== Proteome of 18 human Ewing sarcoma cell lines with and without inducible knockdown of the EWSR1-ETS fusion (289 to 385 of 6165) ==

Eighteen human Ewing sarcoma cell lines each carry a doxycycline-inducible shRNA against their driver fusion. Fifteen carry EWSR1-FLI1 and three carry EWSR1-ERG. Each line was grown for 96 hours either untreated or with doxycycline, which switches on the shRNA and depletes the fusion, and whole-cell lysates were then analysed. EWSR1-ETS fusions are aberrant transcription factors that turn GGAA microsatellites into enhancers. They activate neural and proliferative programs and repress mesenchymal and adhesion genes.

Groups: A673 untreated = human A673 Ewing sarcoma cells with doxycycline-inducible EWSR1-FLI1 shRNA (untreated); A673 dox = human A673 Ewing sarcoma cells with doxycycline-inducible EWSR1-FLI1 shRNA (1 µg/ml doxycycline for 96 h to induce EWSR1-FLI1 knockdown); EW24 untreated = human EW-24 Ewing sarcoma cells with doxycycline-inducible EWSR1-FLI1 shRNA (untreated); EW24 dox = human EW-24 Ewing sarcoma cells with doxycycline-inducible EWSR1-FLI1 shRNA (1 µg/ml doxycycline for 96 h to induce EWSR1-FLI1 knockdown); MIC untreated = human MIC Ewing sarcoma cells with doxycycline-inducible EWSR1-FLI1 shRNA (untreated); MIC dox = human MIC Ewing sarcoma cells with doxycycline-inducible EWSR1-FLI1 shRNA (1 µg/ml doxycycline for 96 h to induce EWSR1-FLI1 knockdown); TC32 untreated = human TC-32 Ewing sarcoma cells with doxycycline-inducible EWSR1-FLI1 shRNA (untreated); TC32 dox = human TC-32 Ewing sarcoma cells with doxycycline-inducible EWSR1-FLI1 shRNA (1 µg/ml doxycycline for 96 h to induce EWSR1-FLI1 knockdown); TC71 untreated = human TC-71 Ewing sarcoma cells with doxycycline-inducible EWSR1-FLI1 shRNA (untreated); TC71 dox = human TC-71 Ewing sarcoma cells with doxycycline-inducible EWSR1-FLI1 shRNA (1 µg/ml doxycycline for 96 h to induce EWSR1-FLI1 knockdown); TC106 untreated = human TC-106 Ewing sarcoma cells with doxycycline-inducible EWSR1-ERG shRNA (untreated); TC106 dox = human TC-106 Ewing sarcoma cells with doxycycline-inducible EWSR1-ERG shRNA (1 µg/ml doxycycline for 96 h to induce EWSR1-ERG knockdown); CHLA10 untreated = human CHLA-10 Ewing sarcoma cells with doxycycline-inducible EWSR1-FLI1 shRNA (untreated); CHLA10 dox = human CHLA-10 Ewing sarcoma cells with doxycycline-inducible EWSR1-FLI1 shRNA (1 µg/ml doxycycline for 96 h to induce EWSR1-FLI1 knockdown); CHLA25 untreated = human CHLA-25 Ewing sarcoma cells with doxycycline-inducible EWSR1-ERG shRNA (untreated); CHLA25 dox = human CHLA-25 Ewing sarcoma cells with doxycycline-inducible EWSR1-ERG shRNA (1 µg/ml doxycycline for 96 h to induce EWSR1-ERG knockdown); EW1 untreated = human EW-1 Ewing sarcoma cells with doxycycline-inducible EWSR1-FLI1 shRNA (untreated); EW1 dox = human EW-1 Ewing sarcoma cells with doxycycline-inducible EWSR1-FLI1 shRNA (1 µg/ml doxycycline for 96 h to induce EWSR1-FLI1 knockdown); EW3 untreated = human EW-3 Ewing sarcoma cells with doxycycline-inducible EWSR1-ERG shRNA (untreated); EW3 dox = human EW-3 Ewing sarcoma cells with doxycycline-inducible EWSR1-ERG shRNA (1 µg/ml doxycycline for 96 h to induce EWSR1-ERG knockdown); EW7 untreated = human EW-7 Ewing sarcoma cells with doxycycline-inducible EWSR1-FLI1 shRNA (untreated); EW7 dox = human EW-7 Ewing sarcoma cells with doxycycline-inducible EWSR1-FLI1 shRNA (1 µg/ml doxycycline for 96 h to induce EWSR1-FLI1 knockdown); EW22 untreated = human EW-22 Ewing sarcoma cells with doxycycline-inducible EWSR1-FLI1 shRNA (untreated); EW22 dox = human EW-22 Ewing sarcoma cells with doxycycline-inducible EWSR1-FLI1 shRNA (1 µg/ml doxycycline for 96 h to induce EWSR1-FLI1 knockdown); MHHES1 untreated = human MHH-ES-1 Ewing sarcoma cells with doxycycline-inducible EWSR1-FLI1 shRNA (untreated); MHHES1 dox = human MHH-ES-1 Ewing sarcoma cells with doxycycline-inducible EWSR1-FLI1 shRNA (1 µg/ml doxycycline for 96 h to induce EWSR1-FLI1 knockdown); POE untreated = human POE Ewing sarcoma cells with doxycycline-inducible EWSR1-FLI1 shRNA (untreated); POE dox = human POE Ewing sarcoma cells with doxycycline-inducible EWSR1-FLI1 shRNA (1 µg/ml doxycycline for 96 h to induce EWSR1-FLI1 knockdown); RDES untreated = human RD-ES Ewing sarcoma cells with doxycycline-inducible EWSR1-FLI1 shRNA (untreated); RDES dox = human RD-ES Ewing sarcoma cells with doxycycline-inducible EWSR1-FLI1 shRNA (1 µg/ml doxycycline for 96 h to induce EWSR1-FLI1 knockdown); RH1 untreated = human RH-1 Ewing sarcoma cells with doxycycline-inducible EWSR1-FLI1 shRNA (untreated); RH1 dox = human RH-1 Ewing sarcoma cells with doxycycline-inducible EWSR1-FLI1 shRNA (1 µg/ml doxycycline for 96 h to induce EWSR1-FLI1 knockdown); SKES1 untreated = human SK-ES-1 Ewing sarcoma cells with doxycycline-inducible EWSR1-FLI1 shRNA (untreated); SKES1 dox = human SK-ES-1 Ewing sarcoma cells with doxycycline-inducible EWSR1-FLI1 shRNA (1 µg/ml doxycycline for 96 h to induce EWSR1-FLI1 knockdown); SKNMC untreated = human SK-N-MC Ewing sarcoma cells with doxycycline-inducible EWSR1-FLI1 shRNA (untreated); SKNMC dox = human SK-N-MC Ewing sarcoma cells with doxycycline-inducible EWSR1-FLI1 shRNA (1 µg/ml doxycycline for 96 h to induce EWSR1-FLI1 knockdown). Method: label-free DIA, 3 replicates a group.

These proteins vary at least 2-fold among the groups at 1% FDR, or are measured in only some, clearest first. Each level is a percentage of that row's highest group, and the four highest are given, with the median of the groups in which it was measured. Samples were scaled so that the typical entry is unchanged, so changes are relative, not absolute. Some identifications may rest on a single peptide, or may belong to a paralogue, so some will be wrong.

- SCN7A, Sodium channel protein type 7 subunit alpha [Q01118] — TC32 dox (100), MHHES1 dox (92), A673 dox (77), RDES dox (71), median of 36 (11)
- NDUFAF2, NADH dehydrogenase [ubiquinone] 1 alpha subcomplex assembly factor 2 [Q8N183] — SKNMC untreated (100), EW1 untreated (79), SKNMC dox (70), EW1 dox (66), median of 24 (11)
- STAT2, Signal transducer and activator of transcription 2 [P52630] — POE dox (100), EW7 dox (97), CHLA10 dox (81), EW7 untreated (79), median of 36 (34)
- GLDC, Glycine dehydrogenase (decarboxylating), mitochondrial [P23378] — MIC untreated (100), MIC dox (99), TC32 dox (71), TC32 untreated (68), median of 18 (37)
- NOL11, Nucleolar protein 11 [Q9H8H0] — TC106 untreated (100), TC106 dox (93), EW22 untreated (82), CHLA25 untreated (79), median of 36 (11)
- FAS, Tumor necrosis factor receptor superfamily member 6 [P25445] — RDES untreated (100), RDES dox (85), POE untreated (70), POE dox (49), median of 20 (19)
- MTFR1L, Mitochondrial fission regulator 1-like [Q9H019] — EW7 dox (100), EW7 untreated (85), SKNMC dox (81), EW24 dox (73), median of 34 (42)
- PPP1R18, Phostensin [Q6NYC8] — RDES dox (100), RDES untreated (51), CHLA10 dox (31), MHHES1 dox (27), median of 34 (11)
- SERPINB8, Serpin B8 [P50452] — RDES dox (100), RDES untreated (59), MHHES1 dox (55), A673 dox (48), median of 34 (21)
- WDR47, WD repeat-containing protein 47 [O94967] — CHLA10 untreated (100), CHLA10 dox (97), RDES dox (60), MIC untreated (60), median of 28 (36)
- ERCC3, General transcription and DNA repair factor IIH helicase/translocase subunit XPB [P19447] — SKES1 dox (100), SKES1 untreated (90), TC71 untreated (49), TC71 dox (47), median of 28 (6)
- BCAR1, Breast cancer anti-estrogen resistance protein 1 [P56945] — MHHES1 dox (100), RDES dox (52), RDES untreated (22), MHHES1 untreated (19), median of 16 (4)
- TK1, Thymidine kinase, cytosolic [P04183] — A673 untreated (100), EW7 dox (97), TC106 untreated (93), RDES untreated (88), median of 36 (41)
- SLC39A14, Metal cation symporter ZIP14 [Q15043] — MIC untreated (100), TC32 untreated (98), MIC dox (96), EW24 untreated (95), median of 32 (32)
- GINS3, DNA replication complex GINS protein PSF3 [Q9BRX5] — TC106 dox (100), TC106 untreated (74), EW22 untreated (42), CHLA25 untreated (28), median of 36 (11)
- SETX, Probable helicase senataxin [Q7Z333] — TC32 untreated (100), RDES untreated (37), MHHES1 untreated (36), TC32 dox (34), median of 36 (19)
- SEC11C, Signal peptidase complex catalytic subunit SEC11C [Q9BY50] — TC71 untreated (100), TC71 dox (70), EW7 untreated (62), TC106 untreated (53), median of 22 (28)
- MYOF, Myoferlin [Q9NZM1] — RDES dox (100), A673 dox (73), RDES untreated (33), A673 untreated (24), median of 36 (6)
- GSDMD, Gasdermin-D [P57764] — EW7 dox (100), EW7 untreated (96), MHHES1 untreated (65), TC32 dox (63), median of 22 (12)
- TOR1B, Torsin-1B [O14657] — POE untreated (100), POE dox (87), RDES untreated (24), RH1 untreated (22), median of 34 (8)
- HCLS1, Hematopoietic lineage cell-specific protein [P14317] — A673 dox (100), RH1 untreated (90), RH1 dox (78), A673 untreated (77), median of 14 (13)
- YBX2, Y-box-binding protein 2 [Q9Y2T7] — SKNMC dox (100), SKNMC untreated (85), EW7 untreated (44), EW7 dox (37), median of 18 (20)
- OPLAH, 5-oxoprolinase [O14841] — EW7 dox (100), CHLA25 dox (74), TC32 dox (60), EW7 untreated (59), median of 26 (18)
- CASP2, Caspase-2 [P42575] — SKES1 untreated (100), SKNMC dox (97), RDES dox (82), SKES1 dox (82), median of 30 (25)
- DNM2, Dynamin-2 [P50570] — A673 dox (100), CHLA10 untreated (90), TC106 dox (80), CHLA10 dox (77), median of 36 (5)
- EPHA2, Ephrin type-A receptor 2 [P29317] — RDES dox (100), POE untreated (81), RDES untreated (74), A673 dox (29), median of 24 (9)
- CNN3, Calponin-3 [Q15417] — EW22 dox (100), MHHES1 dox (100), RDES dox (83), CHLA10 dox (61), median of 34 (14)
- CLN3, Battenin [Q13286] — POE untreated (100), POE dox (86), EW7 dox (64), SKES1 dox (50), median of 34 (25)
- CUL7, Cullin-7 [Q14999] — SKNMC dox (100), TC71 untreated (93), TC71 dox (85), SKES1 untreated (75), median of 30 (44)
- ZFAND5, AN1-type zinc finger protein 5 [O76080] — POE untreated (100), POE dox (73), TC32 untreated (65), RDES untreated (62), median of 36 (15)
- FOXK2, Forkhead box protein K2 [Q01167] — TC71 untreated (100), MIC untreated (94), RH1 untreated (92), RH1 dox (91), median of 32 (11)
- HOOK1, Protein Hook homolog 1 [Q9UJC3] — A673 untreated (100), MIC dox (80), MIC untreated (79), TC71 untreated (76), median of 36 (31)
- FBLN1, Fibulin-1 [P23142] — MHHES1 dox (100), TC106 dox (54), A673 dox (43), EW24 dox (35), median of 34 (19)
- CFAP74, Cilia- and flagella-associated protein 74 [Q9C0B2] — CHLA25 untreated (100), TC106 dox (95), TC106 untreated (61), EW7 dox (50), median of 28 (12)
- STOM, Stomatin [P27105] — MHHES1 dox (100), TC32 dox (43), MHHES1 untreated (34), TC32 untreated (31), median of 34 (10)
- CD151, CD151 antigen [P48509] — A673 dox (100), A673 untreated (61), EW7 dox (35), TC71 dox (35), median of 32 (11)
- NUCB2, Nucleobindin-2 [P80303] — A673 dox (100), EW7 dox (64), EW7 untreated (59), TC71 dox (44), median of 36 (19)
- SEPTIN6, Septin-6 [Q14141] — CHLA10 dox (100), CHLA10 untreated (90), EW22 dox (74), SKNMC dox (73), median of 36 (38)
- PCLO, Protein piccolo [Q9Y6V0] — CHLA25 untreated (100), TC106 dox (76), TC106 untreated (53), EW3 untreated (43), median of 36 (9)
- SLC43A3, Equilibrative nucleobase transporter 1 [Q8NBI5] — TC71 untreated (100), TC32 untreated (99), TC32 dox (81), MHHES1 untreated (77), median of 20 (16)
- SH3KBP1, SH3 domain-containing kinase-binding protein 1 [Q96B97] — RDES dox (100), RDES untreated (76), MHHES1 dox (70), EW22 dox (64), median of 16 (14)
- PIK3CB, Phosphatidylinositol 4,5-bisphosphate 3-kinase catalytic subunit beta isoform [P42338] — EW22 untreated (100), EW1 untreated (90), EW1 dox (89), EW22 dox (88), median of 14 (12)
- SQLE, Squalene monooxygenase [Q14534] — EW1 untreated (100), EW1 dox (85), TC71 untreated (77), TC32 dox (49), median of 36 (17)
- CCDC158, Coiled-coil domain-containing protein 158 [Q5M9N0] — MHHES1 dox (100), A673 dox (76), RDES dox (76), TC32 dox (61), median of 36 (13)
- L1CAM, Neural cell adhesion molecule L1 [P32004] — CHLA10 dox (100), CHLA10 untreated (96), EW22 dox (80), EW22 untreated (48), median of 18 (6)
- GBP2, Guanylate-binding protein 2 [P32456] — MHHES1 dox (100), RDES dox (81), A673 dox (77), TC32 dox (68), median of 32 (14)
- KCTD12, BTB/POZ domain-containing protein KCTD12 [Q96CX2] — CHLA25 untreated (100), CHLA25 dox (67), SKNMC dox (37), CHLA10 dox (25), median of 10 (10)
- SSBP3, Single-stranded DNA-binding protein 3 [Q9BWW4] — EW22 dox (100), CHLA10 dox (93), SKES1 dox (76), SKNMC dox (75), median of 36 (29)
- KIF13B, Kinesin-like protein KIF13B [Q9NQT8] — RDES dox (100), RH1 dox (88), RDES untreated (82), EW7 dox (67), median of 18 (47)
- VIM, Vimentin [P08670] — MHHES1 dox (100), A673 dox (82), TC32 dox (80), RDES dox (77), median of 36 (15)
- COL16A1, Collagen alpha-1(XVI) chain [Q07092] — SKNMC dox (100), SKNMC untreated (43), EW1 dox (14), EW7 dox (13), median of 18 (8)
- TIPARP, Protein mono-ADP-ribosyltransferase TIPARP [Q7Z3E1] — MHHES1 dox (100), RDES dox (73), A673 dox (63), TC32 dox (63), median of 36 (12)
- CAT, Catalase [P04040] — EW7 dox (100), EW7 untreated (72), TC106 untreated (40), CHLA25 untreated (39), median of 36 (23)
- AGAP3, Arf-GAP with GTPase, ANK repeat and PH domain-containing protein 3 [Q96P47] — EW22 untreated (100), EW22 dox (98), SKNMC dox (74), SKES1 dox (72), median of 36 (36)
- MFSD10, Major facilitator superfamily domain-containing protein 10 [Q14728] — TC71 untreated (100), TC71 dox (84), EW7 dox (21), SKNMC dox (21), median of 36 (6)
- ITM2A, Integral membrane protein 2A [O43736] — TC106 dox (100), TC106 untreated (82), RH1 dox (63), EW3 dox (47), median of 34 (23)
- S100A10, Protein S100-A10 [P60903] — TC32 dox (100), EW7 dox (85), A673 dox (81), RDES dox (74), median of 18 (30)
- ALDH2, Aldehyde dehydrogenase, mitochondrial [P05091] — POE dox (100), POE untreated (88), SKNMC dox (75), SKNMC untreated (57), median of 34 (15)
- VPS13A, Intermembrane lipid transfer protein VPS13A [Q96RL7] — RDES dox (100), RDES untreated (91), TC32 dox (88), RH1 dox (77), median of 36 (39)
- GPR107, Protein GPR107 [Q5VW38] — SKES1 dox (100), SKES1 untreated (88), EW22 dox (80), EW1 dox (79), median of 26 (39)
- AFG2A, ATPase family gene 2 protein homolog A [Q8NB90] — TC106 dox (100), CHLA25 untreated (79), TC106 untreated (59), CHLA25 dox (54), median of 36 (9)
- FDXR, NADPH:adrenodoxin oxidoreductase, mitochondrial [P22570] — MIC dox (100), MIC untreated (89), TC32 dox (76), TC32 untreated (72), median of 36 (23)
- SCLY, Selenocysteine lyase [Q96I15] — EW1 untreated (100), EW1 dox (95), EW3 dox (82), SKES1 dox (71), median of 36 (19)
- RAB11A, Ras-related protein Rab-11A [P62491] — EW7 dox (100), EW7 untreated (79), POE dox (78), MIC untreated (78), median of 36 (54)
- TXN2, Thioredoxin, mitochondrial [Q99757] — TC106 dox (100), CHLA25 dox (48), SKES1 dox (47), SKES1 untreated (44), median of 34 (10)
- GKAP1, G kinase-anchoring protein 1 [Q5VSY0] — CHLA25 untreated (100), TC106 dox (81), TC71 dox (64), TC106 untreated (63), median of 36 (12)
- NUDT16L1, Tudor-interacting repair regulator protein [Q9BRJ7] — POE dox (100), POE untreated (90), EW3 untreated (27), SKES1 untreated (26), median of 30 (12)
- NCOA6, Nuclear receptor coactivator 6 [Q14686] — CHLA25 untreated (100), TC106 dox (96), TC106 untreated (54), EW22 dox (49), median of 36 (16)
- DDAH1, N(G),N(G)-dimethylarginine dimethylaminohydrolase 1 [O94760] — MHHES1 dox (100), A673 dox (92), RDES dox (85), CHLA10 dox (51), median of 32 (17)
- SUN2, SUN domain-containing protein 2 [Q9UH99] — A673 untreated (100), A673 dox (74), TC32 dox (52), EW7 untreated (41), median of 26 (27)
- FKBP14, Peptidyl-prolyl cis-trans isomerase FKBP14 [Q9NWM8] — TC106 dox (100), TC106 untreated (96), MIC untreated (81), RDES untreated (64), median of 34 (15)
- CRLF3, Cytokine receptor-like factor 3 [Q8IUI8] — CHLA25 dox (100), RH1 dox (95), CHLA25 untreated (70), POE untreated (67), median of 36 (12)
- TAX1BP3, Tax1-binding protein 3 [O14907] — EW3 dox (100), EW3 untreated (89), RDES untreated (88), RDES dox (87), median of 36 (31)
- STK39, STE20/SPS1-related proline-alanine-rich protein kinase [Q9UEW8] — CHLA10 untreated (100), CHLA10 dox (71), SKNMC dox (53), SKNMC untreated (49), median of 34 (20)
- BCKDHA, 2-oxoisovalerate dehydrogenase subunit alpha, mitochondrial [P12694] — SKNMC dox (100), TC71 dox (91), SKNMC untreated (78), EW1 dox (75), median of 36 (36)
- GLTP, Glycolipid transfer protein [Q9NZD2] — EW24 untreated (100), EW24 dox (100), TC32 dox (79), EW22 untreated (75), median of 30 (24)
- RAB22A, Ras-related protein Rab-22A [Q9UL26] — EW7 dox (100), EW7 untreated (60), CHLA25 dox (40), CHLA25 untreated (27), median of 26 (6)
- KIN, DNA/RNA-binding protein KIN17 [O60870] — TC71 untreated (100), TC71 dox (69), RDES untreated (47), MHHES1 untreated (45), median of 36 (26)
- BAZ1A, Bromodomain adjacent to zinc finger domain protein 1A [Q9NRL2] — TC106 dox (100), TC106 untreated (53), EW3 dox (42), EW1 untreated (41), median of 34 (22)
- FOXK1, Forkhead box protein K1 [P85037] — CHLA10 untreated (100), CHLA10 dox (92), EW22 untreated (87), EW22 dox (83), median of 34 (40)
- TGFB1, Transforming growth factor beta-1 proprotein [P01137] — EW7 untreated (100), TC71 untreated (99), A673 untreated (50), TC106 untreated (46), median of 22 (22)
- GNB1L, Guanine nucleotide-binding protein subunit beta-like protein 1 [Q9BYB4] — CHLA10 untreated (100), CHLA10 dox (80), CHLA25 untreated (53), TC71 untreated (38), median of 34 (15)
- PLK1, Serine/threonine-protein kinase PLK1 [P53350] — EW22 dox (100), A673 untreated (19), MIC untreated (16), MIC dox (13), median of 34 (7)
- P3H1, Prolyl 3-hydroxylase 1 [Q32P28] — SKNMC untreated (100), SKNMC dox (89), RDES dox (58), TC71 dox (50), median of 36 (7)
- ARHGAP31, Rho GTPase-activating protein 31 [Q2M1Z3] — RDES dox (100), TC32 dox (79), MHHES1 dox (56), RDES untreated (52), median of 36 (14)
- ABAT, 4-aminobutyrate aminotransferase, mitochondrial [P80404] — EW22 dox (100), EW24 dox (100), MIC dox (84), EW24 untreated (71), median of 32 (18)
- HIP1, Huntingtin-interacting protein 1 [O00291] — CHLA25 dox (100), RH1 untreated (91), CHLA25 untreated (87), RH1 dox (73), median of 30 (22)
- FSCN1, Fascin [Q16658] — A673 dox (100), EW24 dox (91), RDES dox (87), RDES untreated (82), median of 36 (40)
- HNMT, Histamine N-methyltransferase [P50135] — CHLA10 dox (100), MIC dox (79), SKNMC untreated (74), CHLA10 untreated (72), median of 14 (45)
- CYBRD1, Plasma membrane ascorbate-dependent reductase CYBRD1 [Q53TN4] — EW7 dox (100), EW7 untreated (74), TC71 dox (71), TC32 dox (56), median of 22 (14)
- FHL3, Four and a half LIM domains protein 3 [Q13643] — TC106 dox (100), TC106 untreated (50), A673 dox (46), EW22 dox (37), median of 34 (9)
- NCAM1, Neural cell adhesion molecule 1 [P13591] — TC106 dox (100), POE untreated (97), CHLA25 dox (87), CHLA25 untreated (70), median of 22 (20)
- STK38, Serine/threonine-protein kinase 38 [Q15208] — RH1 untreated (100), RH1 dox (91), POE dox (76), POE untreated (65), median of 30 (13)
- TMED3, Transmembrane emp24 domain-containing protein 3 [Q9Y3Q3] — EW1 dox (100), EW1 untreated (97), EW22 dox (86), A673 dox (78), median of 32 (10)
- NOL3, Nucleolar protein 3 [O60936] — TC71 dox (100), SKNMC dox (92), A673 dox (71), SKNMC untreated (66), median of 22 (13)
- MAP1B, Microtubule-associated protein 1B [P46821] — EW3 dox (100), POE dox (86), EW22 dox (69), TC106 dox (62), median of 36 (31)
- MYLK, Myosin light chain kinase, smooth muscle [Q15746] — MIC untreated (100), POE untreated (82), MIC dox (56), POE dox (45), median of 36 (10)